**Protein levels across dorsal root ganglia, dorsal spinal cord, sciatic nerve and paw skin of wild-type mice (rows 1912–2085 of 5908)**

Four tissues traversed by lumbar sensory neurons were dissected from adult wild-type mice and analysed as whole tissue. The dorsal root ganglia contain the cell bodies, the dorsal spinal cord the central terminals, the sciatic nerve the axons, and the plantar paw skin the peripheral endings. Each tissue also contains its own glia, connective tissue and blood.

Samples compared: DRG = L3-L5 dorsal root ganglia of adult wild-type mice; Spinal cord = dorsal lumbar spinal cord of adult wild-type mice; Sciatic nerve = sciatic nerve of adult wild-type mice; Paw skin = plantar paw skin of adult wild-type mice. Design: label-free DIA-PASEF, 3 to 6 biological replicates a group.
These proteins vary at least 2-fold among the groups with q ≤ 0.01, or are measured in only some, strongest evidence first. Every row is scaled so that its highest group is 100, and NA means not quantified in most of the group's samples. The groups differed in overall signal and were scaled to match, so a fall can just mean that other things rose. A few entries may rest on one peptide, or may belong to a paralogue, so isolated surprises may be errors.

Mitochondrial import inner membrane translocase subunit Tim29 (Timm29): DRG = 27, Spinal cord = 100, Sciatic nerve = 23, Paw skin = 18; Ubiquitin-conjugating enzyme E2 J1 (Ube2j1): DRG = 100, Spinal cord = 55, Sciatic nerve = 24, Paw skin = 24; THO complex subunit 2 (Thoc2): DRG = 40, Spinal cord = 24, Sciatic nerve = 25, Paw skin = 100; Complement component C8 beta chain (C8b): DRG = 28, Spinal cord = 4, Sciatic nerve = 61, Paw skin = 100; Vitamin D-binding protein (Gc): DRG = 22, Spinal cord = 19, Sciatic nerve = 100, Paw skin = 61; Cationic amino acid transporter 2 (Slc7a2): DRG = 100, Spinal cord = 53, Sciatic nerve = 19, Paw skin = NA; Small ribosomal subunit protein uS14 (Rps29): DRG = 100, Spinal cord = 25, Sciatic nerve = 11, Paw skin = 57; General transcription factor IIH subunit 4 (Gtf2h4): DRG = 33, Spinal cord = 14, Sciatic nerve = NA, Paw skin = 100; Tumor necrosis factor receptor superfamily member 16 (Ngfr): DRG = 100, Spinal cord = 17, Sciatic nerve = 44, Paw skin = 16; Kelch repeat and BTB domain-containing protein 11 (Kbtbd11): DRG = 27, Spinal cord = 100, Sciatic nerve = 27, Paw skin = NA; Small ribosomal subunit protein eS8 (Rps8): DRG = 81, Spinal cord = 24, Sciatic nerve = 24, Paw skin = 100; Inositol monophosphatase 2 (Impa2): DRG = 15, Spinal cord = 25, Sciatic nerve = 21, Paw skin = 100; Autophagy-related protein 2 homolog B (Atg2b): DRG = 37, Spinal cord = 100, Sciatic nerve = 25, Paw skin = 25; Septin-9 (Septin9): DRG = 74, Spinal cord = 36, Sciatic nerve = 100, Paw skin = 30; Pre-mRNA-splicing factor RBM22 (Rbm22): DRG = 49, Spinal cord = 36, Sciatic nerve = 23, Paw skin = 100; CTTNBP2 N-terminal-like protein (Cttnbp2nl): DRG = 79, Spinal cord = 25, Sciatic nerve = 40, Paw skin = 100.
2-aminoethanethiol dioxygenase (Ado): DRG = 26, Spinal cord = 58, Sciatic nerve = 100, Paw skin = 34; Diphosphoinositol polyphosphate phosphohydrolase 3-alpha (Nudt10/Nudt11): DRG = 38, Spinal cord = 100, Sciatic nerve = 28, Paw skin = 18; Arginine--tRNA ligase, cytoplasmic (Rars1): DRG = 100, Spinal cord = 34, Sciatic nerve = 29, Paw skin = 72; Tetraspanin-9 (Tspan9): DRG = 23, Spinal cord = 100, Sciatic nerve = 30, Paw skin = 40; ER membrane protein complex subunit 10 (Emc10): DRG = 100, Spinal cord = 64, Sciatic nerve = 18, Paw skin = 44; Cytochrome b-c1 complex subunit 6, mitochondrial (Uqcrh): DRG = 89, Spinal cord = 100, Sciatic nerve = 63, Paw skin = 11; BAG family molecular chaperone regulator 5 (Bag5): DRG = 60, Spinal cord = 100, Sciatic nerve = 48, Paw skin = 27; U6 snRNA-associated Sm-like protein LSm3 (Lsm3): DRG = 32, Spinal cord = 12, Sciatic nerve = 52, Paw skin = 100; La-related protein 4 (Larp4): DRG = 100, Spinal cord = 35, Sciatic nerve = 28, Paw skin = 80; SUN domain-containing protein 1 (Sun1): DRG = 58, Spinal cord = 21, Sciatic nerve = 61, Paw skin = 100; Annexin A6 (Anxa6): DRG = 46, Spinal cord = 33, Sciatic nerve = 100, Paw skin = 23; Dedicator of cytokinesis protein 11 (Dock11): DRG = 81, Spinal cord = 27, Sciatic nerve = 100, Paw skin = 49; Dihydropyrimidinase-related protein 1 (Crmp1/Dpysl2/Dpysl3): DRG = 49, Spinal cord = 78, Sciatic nerve = 100, Paw skin = 16; Amyloid-beta precursor protein (App): DRG = 93, Spinal cord = 100, Sciatic nerve = 75, Paw skin = 22; Anion exchange protein 3 (Slc4a3): DRG = 14, Spinal cord = 100, Sciatic nerve = 27, Paw skin = NA; D-dopachrome decarboxylase (Ddt): DRG = 35, Spinal cord = 100, Sciatic nerve = 95, Paw skin = 25.
ER membrane protein complex subunit 3 (Emc3): DRG = 100, Spinal cord = 51, Sciatic nerve = 26, Paw skin = 55; Protein FAM3C (Fam3c): DRG = 100, Spinal cord = 41, Sciatic nerve = 32, Paw skin = 18; Translocation protein SEC63 homolog (Sec63): DRG = 76, Spinal cord = 26, Sciatic nerve = 51, Paw skin = 100; Mitogen-activated protein kinase 9 (Mapk9): DRG = 75, Spinal cord = 63, Sciatic nerve = 100, Paw skin = 24; TATA element modulatory factor (Tmf1): DRG = 100, Spinal cord = 25, Sciatic nerve = 44, Paw skin = 60; Hydroxyacylglutathione hydrolase-like protein (Haghl): DRG = 53, Spinal cord = 100, Sciatic nerve = 68, Paw skin = 16; Pregnancy zone protein (Pzp): DRG = 35, Spinal cord = 14, Sciatic nerve = 100, Paw skin = 52; Phosphatidylinositol 4-phosphate 5-kinase type-1 alpha (Pip5k1a): DRG = 25, Spinal cord = 100, Sciatic nerve = 33, Paw skin = 16; Catenin alpha-2 (Ctnna2): DRG = 42, Spinal cord = 100, Sciatic nerve = 22, Paw skin = 36; Protein S100-B (S100b): DRG = 55, Spinal cord = 100, Sciatic nerve = 88, Paw skin = 12; Osteoclast-stimulating factor 1 (Ostf1): DRG = 31, Spinal cord = 26, Sciatic nerve = 100, Paw skin = 43; 5-oxoprolinase (Oplah): DRG = 53, Spinal cord = 30, Sciatic nerve = 90, Paw skin = 100; Plexin-B1 (Plxnb1): DRG = 100, Spinal cord = 77, Sciatic nerve = 24, Paw skin = NA; Cytoplasmic dynein 2 heavy chain 1 (Dync2h1): DRG = 16, Spinal cord = 100, Sciatic nerve = NA, Paw skin = NA; Leucine-rich repeat LGI family member 2 (Lgi2): DRG = 23, Spinal cord = 100, Sciatic nerve = 36, Paw skin = NA; Rho GTPase-activating protein 32 (Arhgap32): DRG = 32, Spinal cord = 100, Sciatic nerve = 23, Paw skin = 42.
StAR-related lipid transfer protein 5 (Stard5): DRG = 24, Spinal cord = 26, Sciatic nerve = 100, Paw skin = 74; COP9 signalosome complex subunit 6 (Cops6): DRG = 31, Spinal cord = 46, Sciatic nerve = 100, Paw skin = 28; NADH dehydrogenase [ubiquinone] 1 alpha subcomplex assembly factor 3 (Ndufaf3): DRG = 55, Spinal cord = 100, Sciatic nerve = 39, Paw skin = 24; Isovaleryl-CoA dehydrogenase, mitochondrial (Ivd): DRG = 43, Spinal cord = 100, Sciatic nerve = 67, Paw skin = 25; NADH dehydrogenase [ubiquinone] 1 beta subcomplex subunit 9 (Ndufb9): DRG = 56, Spinal cord = 100, Sciatic nerve = 21, Paw skin = 19; Eukaryotic translation initiation factor 2A (Eif2a): DRG = 67, Spinal cord = 28, Sciatic nerve = 48, Paw skin = 100; 2-methoxy-6-polyprenyl-1,4-benzoquinol methylase, mitochondrial (Coq5): DRG = 100, Spinal cord = 75, Sciatic nerve = 29, Paw skin = 19; Clathrin interactor 1 (Clint1): DRG = 50, Spinal cord = 53, Sciatic nerve = 27, Paw skin = 100; Ankyrin-1 (Ank1): DRG = 49, Spinal cord = 100, Sciatic nerve = 36, Paw skin = 12; Ribonuclease P protein subunit p30 (Rpp30): DRG = 45, Spinal cord = 14, Sciatic nerve = 21, Paw skin = 100; Actin-binding protein WASF3 (Wasf3): DRG = 23, Spinal cord = 100, Sciatic nerve = 25, Paw skin = NA; RING finger protein 141 (Rnf141): DRG = 17, Spinal cord = 100, Sciatic nerve = 91, Paw skin = NA; Myoglobin (Mb): DRG = 9, Spinal cord = 6, Sciatic nerve = 100, Paw skin = 48; StAR-related lipid transfer protein 13 (Stard13): DRG = 86, Spinal cord = 20, Sciatic nerve = 100, Paw skin = NA; V-type proton ATPase subunit B, brain isoform (Atp6v1b2): DRG = 27, Spinal cord = 100, Sciatic nerve = 43, Paw skin = 30; Carboxylesterase 1D (Ces1d): DRG = 6, Spinal cord = NA, Sciatic nerve = 100, Paw skin = 23.
Eukaryotic translation initiation factor 6 (Eif6): DRG = 23, Spinal cord = 21, Sciatic nerve = 27, Paw skin = 100; Probable rRNA-processing protein EBP2 (Ebna1bp2): DRG = 48, Spinal cord = 20, Sciatic nerve = 29, Paw skin = 100; Dual specificity mitogen-activated protein kinase kinase 1 (Map2k1/Map2k2): DRG = 51, Spinal cord = 100, Sciatic nerve = 77, Paw skin = 28; Reactive oxygen species modulator 1 (Romo1): DRG = 54, Spinal cord = 100, Sciatic nerve = 12, Paw skin = NA; Amyloid-beta A4 precursor protein-binding family A member 1 (Apba1/Apba2): DRG = 61, Spinal cord = 100, Sciatic nerve = 16, Paw skin = NA; Protein ELYS (Ahctf1): DRG = 46, Spinal cord = 21, Sciatic nerve = 41, Paw skin = 100; Required for meiotic nuclear division protein 1 homolog (Rmnd1): DRG = 71, Spinal cord = 100, Sciatic nerve = 34, Paw skin = 20; RNA-binding motif protein, X chromosome (Rbmx/Rbmxl1): DRG = 88, Spinal cord = 63, Sciatic nerve = 27, Paw skin = 100; Trans-L-3-hydroxyproline dehydratase (L3hypdh): DRG = 45, Spinal cord = 20, Sciatic nerve = 88, Paw skin = 100; Phospholipid transfer protein (Pltp): DRG = 37, Spinal cord = 24, Sciatic nerve = 100, Paw skin = 76; Cyclin-dependent kinase 11B (Cdk11b): DRG = 48, Spinal cord = 19, Sciatic nerve = 25, Paw skin = 100; Thioredoxin domain-containing protein 9 (Txndc9): DRG = 96, Spinal cord = 68, Sciatic nerve = 24, Paw skin = 100; Solute carrier family 12 member 6 (Slc12a6): DRG = 21, Spinal cord = 100, Sciatic nerve = 34, Paw skin = NA; Ras GTPase-activating protein 2 (Rasa2): DRG = 67, Spinal cord = 100, Sciatic nerve = 12, Paw skin = NA; Sarcolemmal membrane-associated protein (Slmap): DRG = 25, Spinal cord = 25, Sciatic nerve = 28, Paw skin = 100; GDH/6PGL endoplasmic bifunctional protein (H6pd): DRG = 62, Spinal cord = 17, Sciatic nerve = 100, Paw skin = 40.
Potassium/sodium hyperpolarization-activated cyclic nucleotide-gated channel 1 (Hcn1): DRG = 44, Spinal cord = 100, Sciatic nerve = 28, Paw skin = NA; Oligosaccharyltransferase complex subunit OSTC (Ostc): DRG = 100, Spinal cord = 19, Sciatic nerve = 36, Paw skin = 35; Adapter Sh3bgrl (Sh3bgrl): DRG = 38, Spinal cord = 25, Sciatic nerve = 100, Paw skin = 67; Translation initiation factor eIF2B subunit delta (Eif2b4): DRG = 39, Spinal cord = 26, Sciatic nerve = 22, Paw skin = 100; Nitric oxide synthase-interacting protein (Nosip): DRG = 44, Spinal cord = 100, Sciatic nerve = 24, Paw skin = 61; Delta(14)-sterol reductase LBR (Lbr): DRG = 100, Spinal cord = 31, Sciatic nerve = 28, Paw skin = 97; BRISC and BRCA1-A complex member 2 (Babam2): DRG = 23, Spinal cord = 29, Sciatic nerve = 32, Paw skin = 100; Mannosyl-oligosaccharide 1,2-alpha-mannosidase IB (Man1a2): DRG = 100, Spinal cord = 19, Sciatic nerve = NA, Paw skin = 28; NEDD4-like E3 ubiquitin-protein ligase WWP1 (Wwp1): DRG = 39, Spinal cord = 97, Sciatic nerve = 100, Paw skin = 26; G-protein coupled receptor 37-like 1 (Gpr37l1): DRG = 15, Spinal cord = 100, Sciatic nerve = NA, Paw skin = NA; Regulator of chromosome condensation (Rcc1): DRG = 49, Spinal cord = 29, Sciatic nerve = 100, Paw skin = 61; Receptor-interacting serine/threonine-protein kinase 1 (Ripk1): DRG = 12, Spinal cord = NA, Sciatic nerve = 63, Paw skin = 100; Splicing factor 3B subunit 3 (Sf3b3): DRG = 51, Spinal cord = 38, Sciatic nerve = 30, Paw skin = 100; GDP-fucose protein O-fucosyltransferase 2 (Pofut2): DRG = 48, Spinal cord = 21, Sciatic nerve = 100, Paw skin = 43; Diacylglycerol kinase eta (Dgkh): DRG = 100, Spinal cord = 26, Sciatic nerve = 40, Paw skin = NA; V-type proton ATPase subunit E 1 (Atp6v1e1): DRG = 29, Spinal cord = 100, Sciatic nerve = 43, Paw skin = 30.
Dedicator of cytokinesis protein 6 (Dock6): DRG = 61, Spinal cord = 23, Sciatic nerve = 100, Paw skin = 65; Ubiquitin-like FUBI-ribosomal protein eS30 fusion protein (Fau): DRG = 69, Spinal cord = 19, Sciatic nerve = 15, Paw skin = 100; DNA-dependent protein kinase catalytic subunit (Prkdc): DRG = 49, Spinal cord = 17, Sciatic nerve = NA, Paw skin = 100; Heat shock protein 105 kDa (Hsph1): DRG = 78, Spinal cord = 100, Sciatic nerve = 72, Paw skin = 23; Protein MEMO1 (Memo1): DRG = 22, Spinal cord = 39, Sciatic nerve = 29, Paw skin = 100; N-acetylgalactosaminyltransferase 7 (Galnt7): DRG = 12, Spinal cord = NA, Sciatic nerve = NA, Paw skin = 100; Rho guanine nucleotide exchange factor 37 (Arhgef37): DRG = 13, Spinal cord = 10, Sciatic nerve = 44, Paw skin = 100; RNA-binding protein 8A (Rbm8a): DRG = 33, Spinal cord = 30, Sciatic nerve = 14, Paw skin = 100; Eukaryotic translation initiation factor 3 subunit I (Eif3i): DRG = 81, Spinal cord = 31, Sciatic nerve = 26, Paw skin = 100; Ribonuclease inhibitor (Rnh1): DRG = 25, Spinal cord = 22, Sciatic nerve = 42, Paw skin = 100; Enhancer of mRNA-decapping protein 4 (Edc4): DRG = 100, Spinal cord = 29, Sciatic nerve = 54, Paw skin = 75; Small ribosomal subunit protein eS10 (Rps10): DRG = 80, Spinal cord = 31, Sciatic nerve = 27, Paw skin = 100; V-type proton ATPase catalytic subunit A (Atp6v1a): DRG = 28, Spinal cord = 100, Sciatic nerve = 45, Paw skin = 33; CD2 antigen cytoplasmic tail-binding protein 2 (Cd2bp2): DRG = 100, Spinal cord = 34, Sciatic nerve = 26, Paw skin = 62; Glutathione S-transferase Mu 1 (Gstm1): DRG = 25, Spinal cord = 100, Sciatic nerve = 74, Paw skin = 64; Superoxide dismutase [Cu-Zn] (Sod1): DRG = 42, Spinal cord = 65, Sciatic nerve = 100, Paw skin = 25.
Cysteine-rich protein 2 (Crip2): DRG = 38, Spinal cord = 24, Sciatic nerve = 100, Paw skin = 59; cAMP-dependent protein kinase catalytic subunit beta (Prkacb): DRG = 50, Spinal cord = 100, Sciatic nerve = 54, Paw skin = 21; Small ribosomal subunit protein uS4 (Rps9): DRG = 78, Spinal cord = 34, Sciatic nerve = 23, Paw skin = 100; Rho guanine nucleotide exchange factor 25 (Arhgef25): DRG = 34, Spinal cord = 100, Sciatic nerve = 50, Paw skin = 25; GTPase Era, mitochondrial (Eral1): DRG = 82, Spinal cord = 100, Sciatic nerve = NA, Paw skin = 17; Protein phosphatase methylesterase 1 (Ppme1): DRG = 63, Spinal cord = 100, Sciatic nerve = 53, Paw skin = 24; Indolethylamine N-methyltransferase (Inmt): DRG = 7, Spinal cord = NA, Sciatic nerve = 82, Paw skin = 100; Inactive rhomboid protein 1 (Rhbdf1): DRG = 63, Spinal cord = 23, Sciatic nerve = 100, Paw skin = 74; TP53-binding protein 1 (Tp53bp1): DRG = 100, Spinal cord = 64, Sciatic nerve = 28, Paw skin = 53; Elongation factor 2 (Eef2): DRG = 43, Spinal cord = 27, Sciatic nerve = 27, Paw skin = 100; Large ribosomal subunit protein eL13 (Rpl13): DRG = 55, Spinal cord = 22, Sciatic nerve = 24, Paw skin = 100; Sterol regulatory element-binding protein cleavage-activating protein (Scap): DRG = 22, Spinal cord = 13, Sciatic nerve = NA, Paw skin = 100; Neural cell adhesion molecule L1-like protein (Chl1): DRG = 42, Spinal cord = 91, Sciatic nerve = 100, Paw skin = 27; Cyclin-dependent kinase inhibitor 1B (Cdkn1b): DRG = 46, Spinal cord = 21, Sciatic nerve = 100, Paw skin = 19; Pyruvate dehydrogenase E1 component subunit beta, mitochondrial (Pdhb): DRG = 65, Spinal cord = 100, Sciatic nerve = 42, Paw skin = 24; Ras-related protein Rab-21 (Rab21): DRG = 43, Spinal cord = 100, Sciatic nerve = 71, Paw skin = 22.
Disintegrin and metalloproteinase domain-containing protein 10 (Adam10): DRG = 55, Spinal cord = 33, Sciatic nerve = 100, Paw skin = 29; Geranylgeranyl transferase type-2 subunit beta (Rabggtb): DRG = 33, Spinal cord = 100, Sciatic nerve = 24, Paw skin = 34; ERC protein 2 (Erc2): DRG = 17, Spinal cord = 100, Sciatic nerve = NA, Paw skin = NA; Adenosine 5'-monophosphoramidase HINT1 (Hint1): DRG = 38, Spinal cord = 66, Sciatic nerve = 100, Paw skin = 24; Transgelin-2 (Tagln2/Tagln3): DRG = 18, Spinal cord = 100, Sciatic nerve = 83, Paw skin = 43; Serine--tRNA ligase, mitochondrial (Sars2): DRG = 100, Spinal cord = 62, Sciatic nerve = 34, Paw skin = 25; Death domain-containing membrane protein NRADD (Nradd): DRG = 27, Spinal cord = 11, Sciatic nerve = 100, Paw skin = 47; Sodium/hydrogen exchanger 7 (Slc9a7): DRG = 22, Spinal cord = 100, Sciatic nerve = NA, Paw skin = NA; Glutathione hydrolase 5 proenzyme (Ggt5): DRG = 100, Spinal cord = 26, Sciatic nerve = 72, Paw skin = 17; Mitochondrial import receptor subunit TOM40 homolog (Tomm40): DRG = 82, Spinal cord = 100, Sciatic nerve = 26, Paw skin = 66; Anoctamin-10 (Ano10): DRG = 39, Spinal cord = 25, Sciatic nerve = 100, Paw skin = 29; Vitamin K-dependent protein C (Proc): DRG = 10, Spinal cord = NA, Sciatic nerve = 100, Paw skin = 11; RelA-associated inhibitor (Ppp1r13l): DRG = 12, Spinal cord = NA, Sciatic nerve = 35, Paw skin = 100; Growth factor receptor-bound protein 2 (Grb2): DRG = 81, Spinal cord = 93, Sciatic nerve = 100, Paw skin = 25; Peroxisomal membrane protein 11B (Pex11b): DRG = 77, Spinal cord = 100, Sciatic nerve = 25, Paw skin = 44; Xaa-Pro aminopeptidase 2 (Xpnpep2): DRG = 33, Spinal cord = NA, Sciatic nerve = 100, Paw skin = 19.
Endoribonuclease LACTB2 (Lactb2): DRG = 52, Spinal cord = 36, Sciatic nerve = 100, Paw skin = 28; Sister chromatid cohesion protein PDS5 homolog A (Pds5a): DRG = 36, Spinal cord = 22, Sciatic nerve = 32, Paw skin = 100; Disintegrin and metalloproteinase domain-containing protein 17 (Adam17): DRG = 87, Spinal cord = 26, Sciatic nerve = 100, Paw skin = 56; Caspase-8 (Casp8): DRG = 15, Spinal cord = NA, Sciatic nerve = 73, Paw skin = 100; Serine/arginine-rich splicing factor 7 (Srsf7): DRG = 100, Spinal cord = 45, Sciatic nerve = 28, Paw skin = 91; Large ribosomal subunit protein P2 (Rplp2): DRG = 84, Spinal cord = 29, Sciatic nerve = 34, Paw skin = 100; GDP-D-glucose phosphorylase 1 (Gdpgp1): DRG = 38, Spinal cord = 100, Sciatic nerve = 82, Paw skin = 23; Integrin beta-2 (Itgb2): DRG = 23, Spinal cord = 33, Sciatic nerve = 80, Paw skin = 100; Protein EFR3 homolog B (Efr3b): DRG = 26, Spinal cord = 100, Sciatic nerve = 40, Paw skin = NA; Slit homolog 1 protein (Slit1): DRG = 100, Spinal cord = 16, Sciatic nerve = NA, Paw skin = NA; CDC42 small effector protein 2 (Cdc42se2): DRG = 19, Spinal cord = 100, Sciatic nerve = 79, Paw skin = NA; Transmembrane emp24 domain-containing protein 3 (Tmed3): DRG = 53, Spinal cord = 15, Sciatic nerve = 23, Paw skin = 100; Acylphosphatase-1 (Acyp1): DRG = 28, Spinal cord = 100, Sciatic nerve = 80, Paw skin = 26; Alpha-1-antitrypsin 1-1 (Serpina1a/Serpina1c): DRG = 100, Spinal cord = 14, Sciatic nerve = NA, Paw skin = 63; Corrinoid adenosyltransferase MMAB (Mmab): DRG = 24, Spinal cord = 52, Sciatic nerve = 35, Paw skin = 100; Unconventional myosin-Ia (Myo1a/Myo1b): DRG = 100, Spinal cord = 16, Sciatic nerve = NA, Paw skin = NA.
Potassium/sodium hyperpolarization-activated cyclic nucleotide-gated channel 2 (Hcn2): DRG = 18, Spinal cord = 100, Sciatic nerve = NA, Paw skin = NA; Crooked neck-like protein 1 (Crnkl1): DRG = 65, Spinal cord = 22, Sciatic nerve = 28, Paw skin = 100; G-patch domain and KOW motifs-containing protein (Gpkow): DRG = 54, Spinal cord = 41, Sciatic nerve = 15, Paw skin = 100; Receptor tyrosine-protein kinase erbB-2 (Erbb2): DRG = 13, Spinal cord = NA, Sciatic nerve = 21, Paw skin = 100; FERM, ARHGEF and pleckstrin domain-containing protein 1 (Farp1): DRG = 43, Spinal cord = 100, Sciatic nerve = 52, Paw skin = 28; Dual specificity mitogen-activated protein kinase kinase 4 (Map2k4): DRG = 29, Spinal cord = 100, Sciatic nerve = 59, Paw skin = 36; Spata5: DRG = 34, Spinal cord = 100, Sciatic nerve = 21, Paw skin = 50; Core histone macro-H2A.2 (Macroh2a2): DRG = 75, Spinal cord = 61, Sciatic nerve = 100, Paw skin = 25; Formin-like protein 1 (Fmnl1): DRG = 58, Spinal cord = 50, Sciatic nerve = 100, Paw skin = 25; Protein YIPF4 (Yipf4): DRG = 100, Spinal cord = 35, Sciatic nerve = 18, Paw skin = 42; Prickle-like protein 2 (Prickle2): DRG = 18, Spinal cord = 100, Sciatic nerve = 37, Paw skin = NA; Syndetin (Vps50): DRG = 38, Spinal cord = 90, Sciatic nerve = 100, Paw skin = 29; Acyl-CoA-binding protein (Dbi): DRG = 100, Spinal cord = 14, Sciatic nerve = 43, Paw skin = 16; Growth arrest-specific protein 7 (Gas7): DRG = 59, Spinal cord = 25, Sciatic nerve = 100, Paw skin = 38.